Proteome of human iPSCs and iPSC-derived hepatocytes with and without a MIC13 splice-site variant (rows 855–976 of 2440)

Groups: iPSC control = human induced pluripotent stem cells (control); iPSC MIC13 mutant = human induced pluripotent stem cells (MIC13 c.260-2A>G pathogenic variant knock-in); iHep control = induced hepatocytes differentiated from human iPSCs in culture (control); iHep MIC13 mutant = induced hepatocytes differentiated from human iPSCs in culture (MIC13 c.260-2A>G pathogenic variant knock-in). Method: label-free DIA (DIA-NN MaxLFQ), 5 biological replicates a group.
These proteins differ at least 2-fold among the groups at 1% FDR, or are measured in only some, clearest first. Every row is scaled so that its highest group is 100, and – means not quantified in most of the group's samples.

gene,accession,description,iPSC control,iPSC MIC13 mutant,iHep control,iHep MIC13 mutant
EIF4A1,P60842,Eukaryotic initiation factor 4A-I,81,100,36,34
THUMPD3,Q9BV44,tRNA (guanine(6)-N(2))-methyltransferase THUMP3,85,100,38,34
PLS3,P13797,Plastin-3,38,37,100,82
PCM1,Q15154,Pericentriolar material 1 protein,100,100,48,22
CCT7,Q99832,T-complex protein 1 subunit eta,84,100,39,33
RRBP1,Q9P2E9,Ribosome-binding protein 1,40,38,98,100
IGF2R,P11717,Cation-independent mannose-6-phosphate receptor,43,41,89,100
SDC4,P31431,Syndecan-4,35,–,100,80
OSBPL2,Q9H1P3,Oxysterol-binding protein-related protein 2,31,41,100,85
MGST1,P10620,Microsomal glutathione S-transferase 1,44,34,100,97
ALAS1,P13196,"5-aminolevulinate synthase, non-specific, mitochondrial",39,32,100,65
CADM1,Q9BY67,Cell adhesion molecule 1,34,–,91,100
MTA1,Q13330,Metastasis-associated protein MTA1,79,100,36,49
RSPRY1,Q96DX4,RING finger and SPRY domain-containing protein 1,35,26,76,100
RSL24D1,Q9UHA3,Probable ribosome biogenesis protein RLP24,87,100,32,22
ADSL,P30566,Adenylosuccinate lyase,76,100,32,33
PRKAR2A,P13861,cAMP-dependent protein kinase type II-alpha regulatory subunit,51,41,93,100
CD44,P16070,CD44 antigen,38,–,100,100
NLN,Q9BYT8,"Neurolysin, mitochondrial",100,94,47,43
MARCKS,P29966,Myristoylated alanine-rich C-kinase substrate,23,33,100,78
EIF5A,P63241,Eukaryotic translation initiation factor 5A-1,86,100,33,38
IPO7,O95373,Importin-7,90,100,40,39
PAPSS2,O95340,Bifunctional 3'-phosphoadenosine 5'-phosphosulfate synthase 2,28,31,100,76
MTA2,O94776,Metastasis-associated protein MTA2,87,100,39,40
RPS13,P62277,Small ribosomal subunit protein uS15,100,98,34,40
EIF4E2,O60573,Eukaryotic translation initiation factor 4E type 2,100,93,43,28
CRMP1,Q14194,Dihydropyrimidinase-related protein 1,81,100,22,28
CPT2,P23786,"Carnitine O-palmitoyltransferase 2, mitochondrial",39,38,84,100
UGT3A2,Q3SY77,UDP-glucuronosyltransferase 3A2,48,33,100,93
C11orf98,E9PRG8,Uncharacterized protein C11orf98,100,80,32,34
NME2,P22392,Nucleoside diphosphate kinase B,88,100,38,44
NOA1,Q8NC60,Nitric oxide-associated protein 1,100,94,33,37
SFRP1,Q8N474,Secreted frizzled-related protein 1,33,100,–,23
TRIM28,Q13263,Transcription intermediary factor 1-beta,95,100,42,44
GTF3C4,Q9UKN8,General transcription factor 3C polypeptide 4,100,94,37,42
PDLIM7,Q9NR12,PDZ and LIM domain protein 7,47,40,100,100
EPB41L3,Q9Y2J2,Band 4.1-like protein 3,41,38,77,100
AMT,P48728,"Aminomethyltransferase, mitochondrial",33,34,100,92
MT1X,P80297,Metallothionein-1X,100,24,14,13
ZDHHC20,Q5W0Z9,Palmitoyltransferase ZDHHC20,100,83,34,37
LMO7,Q8WWI1,LIM domain only protein 7,44,25,91,100
RCN1,Q15293,Reticulocalbin-1,36,35,97,100
PNPT1,Q8TCS8,"Polyribonucleotide nucleotidyltransferase 1, mitochondrial",49,36,100,73
NOTCH1,P46531,Neurogenic locus notch homolog protein 1,100,98,–,27
MARCKSL1,P49006,MARCKS-related protein,67,100,22,18
GOLGA3,Q08378,Golgin subfamily A member 3,52,38,95,100
SUZ12,Q15022,Polycomb protein SUZ12,100,75,31,34
SEPTIN9,Q9UHD8,Septin-9,36,44,100,84
PRR12,Q9ULL5,Proline-rich protein 12,100,73,33,35
PLCB3,Q01970,"1-phosphatidylinositol 4,5-bisphosphate phosphodiesterase beta-3",91,100,37,43
SMARCA5,O60264,SWI/SNF-related matrix-associated actin-dependent regulator of chromatin subfamily A member 5,98,100,38,49
ARRB2,P32121,Beta-arrestin-2,100,97,35,35
BMS1,Q14692,Ribosome biogenesis protein BMS1 homolog,100,85,38,31
PCF11,O94913,Pre-mRNA cleavage complex 2 protein Pcf11,94,100,39,39
BAG3,O95817,BAG family molecular chaperone regulator 3,34,34,100,82
UACA,Q9BZF9,Uveal autoantigen with coiled-coil domains and ankyrin repeats,37,44,91,100
LPCAT1,Q8NF37,Lysophosphatidylcholine acyltransferase 1,100,84,34,43
DAG1,Q14118,Dystroglycan 1,47,37,100,88
GTF3C3,Q9Y5Q9,General transcription factor 3C polypeptide 3,99,100,37,44
THOP1,P52888,Thimet oligopeptidase,75,100,31,35
LAMA5,O15230,Laminin subunit alpha-5,47,37,100,94
KIF1A,Q12756,Kinesin-like protein KIF1A,74,100,32,34
COPA,P53621,Coatomer subunit alpha,40,46,100,93
ATP6AP2,O75787,Renin receptor,100,66,44,33
TMEM65,Q6PI78,Transmembrane protein 65,32,32,100,89
PPIA,P62937,Peptidyl-prolyl cis-trans isomerase A,78,100,33,35
GRB7,Q14451,Growth factor receptor-bound protein 7,88,100,38,33
ORC4,O43929,Origin recognition complex subunit 4,100,82,32,41
RNF13,O43567,E3 ubiquitin-protein ligase RNF13,40,37,100,75
TGFBR1,P36897,TGF-beta receptor type-1,94,100,32,33
HMGN1,P05114,Non-histone chromosomal protein HMG-14,27,29,100,100
SLC16A2,P36021,Monocarboxylate transporter 8,48,28,50,100
SLC4A8,Q2Y0W8,Electroneutral sodium bicarbonate exchanger 1,39,32,92,100
NOC2L,Q9Y3T9,Nucleolar complex protein 2 homolog,100,90,39,43
POLR3B,Q9NW08,DNA-directed RNA polymerase III subunit RPC2,100,86,36,39
TSN,Q15631,Translin,75,100,40,45
ANKLE2,Q86XL3,Ankyrin repeat and LEM domain-containing protein 2,100,90,41,43
TES,Q9UGI8,Testin,49,36,91,100
SDHB,P21912,"Succinate dehydrogenase [ubiquinone] iron-sulfur subunit, mitochondrial",46,37,100,99
ANAPC7,Q9UJX3,Anaphase-promoting complex subunit 7,96,100,46,40
GPI,P06744,Glucose-6-phosphate isomerase,75,100,38,39
AHSA1,O95433,Activator of 90 kDa heat shock protein ATPase homolog 1,71,100,37,36
SEC24C,P53992,Protein transport protein Sec24C,39,38,93,100
RPS4X,P62701,"Small ribosomal subunit protein eS4, X isoform",96,100,39,43
SMARCB1,Q12824,SWI/SNF-related matrix-associated actin-dependent regulator of chromatin subfamily B member 1,71,100,36,43
RRS1,Q15050,Ribosome biogenesis regulatory protein homolog,100,96,32,28
SDHA,P31040,"Succinate dehydrogenase [ubiquinone] flavoprotein subunit, mitochondrial",49,39,99,100
TRIM3,O75382,Tripartite motif-containing protein 3,30,43,100,81
ANAPC2,Q9UJX6,Anaphase-promoting complex subunit 2,81,100,32,38
RPP25,Q9BUL9,Ribonuclease P protein subunit p25,100,82,21,–
UCHL1,P09936,Ubiquitin carboxyl-terminal hydrolase isozyme L1,66,100,28,38
PTMA,P06454,Prothymosin alpha,90,100,23,26
COPB2,P35606,Coatomer subunit beta',41,48,99,100
RPS23,P62266,Small ribosomal subunit protein uS12,90,100,36,40
NME4,O00746,"Nucleoside diphosphate kinase, mitochondrial",81,100,31,46
ZNF10,P21506,Zinc finger protein 10,91,100,24,33
KBTBD11,O94819,Kelch repeat and BTB domain-containing protein 11,–,33,88,100
BCKDHA,P12694,"2-oxoisovalerate dehydrogenase subunit alpha, mitochondrial",40,48,85,100
ANKRD40,Q6AI12,Ankyrin repeat domain-containing protein 40,100,96,40,37
EP300,Q09472,Histone acetyltransferase p300,88,100,33,37
ZFPL1,O95159,Zinc finger protein-like 1,44,38,97,100
LCP1,P13796,Plastin-2,27,–,100,94
SLC25A33,Q9BSK2,Solute carrier family 25 member 33,100,95,63,29
MVB12B,Q9H7P6,Multivesicular body subunit 12B,27,33,97,100
CCDC137,Q6PK04,Coiled-coil domain-containing protein 137,100,82,42,37
ADCY9,O60503,Adenylate cyclase type 9,35,25,100,82
PRRC2B,Q5JSZ5,Protein PRRC2B,100,79,45,41
FASTKD2,Q9NYY8,"FAST kinase domain-containing protein 2, mitochondrial",100,81,36,41
MSMO1,Q15800,Methylsterol monooxygenase 1,43,32,100,92
FRMD8,Q9BZ67,FERM domain-containing protein 8,52,35,99,100
RANGAP1,P46060,Ran GTPase-activating protein 1,100,95,44,43
GALM,Q96C23,Galactose mutarotase,34,24,90,100
PTGIS,Q16647,Prostacyclin synthase,47,42,92,100
AP1S1,P61966,AP-1 complex subunit sigma-1A,23,29,95,100
LETM1,O95202,Mitochondrial proton/calcium exchanger protein,42,39,100,100
MIDEAS,Q6PJG2,Mitotic deacetylase-associated SANT domain protein,32,40,95,100
CDKAL1,Q5VV42,Threonylcarbamoyladenosine tRNA methylthiotransferase,90,100,39,34
RPS18,P62269,Small ribosomal subunit protein uS13,95,100,34,39
POLR1A,O95602,DNA-directed RNA polymerase I subunit RPA1,100,92,36,38
B3GNT2,Q9NY97,"N-acetyllactosaminide beta-1,3-N-acetylglucosaminyltransferase 2",100,67,42,31
GALK1,P51570,Galactokinase,31,39,82,100
PHF6,Q8IWS0,PHD finger protein 6,87,100,36,44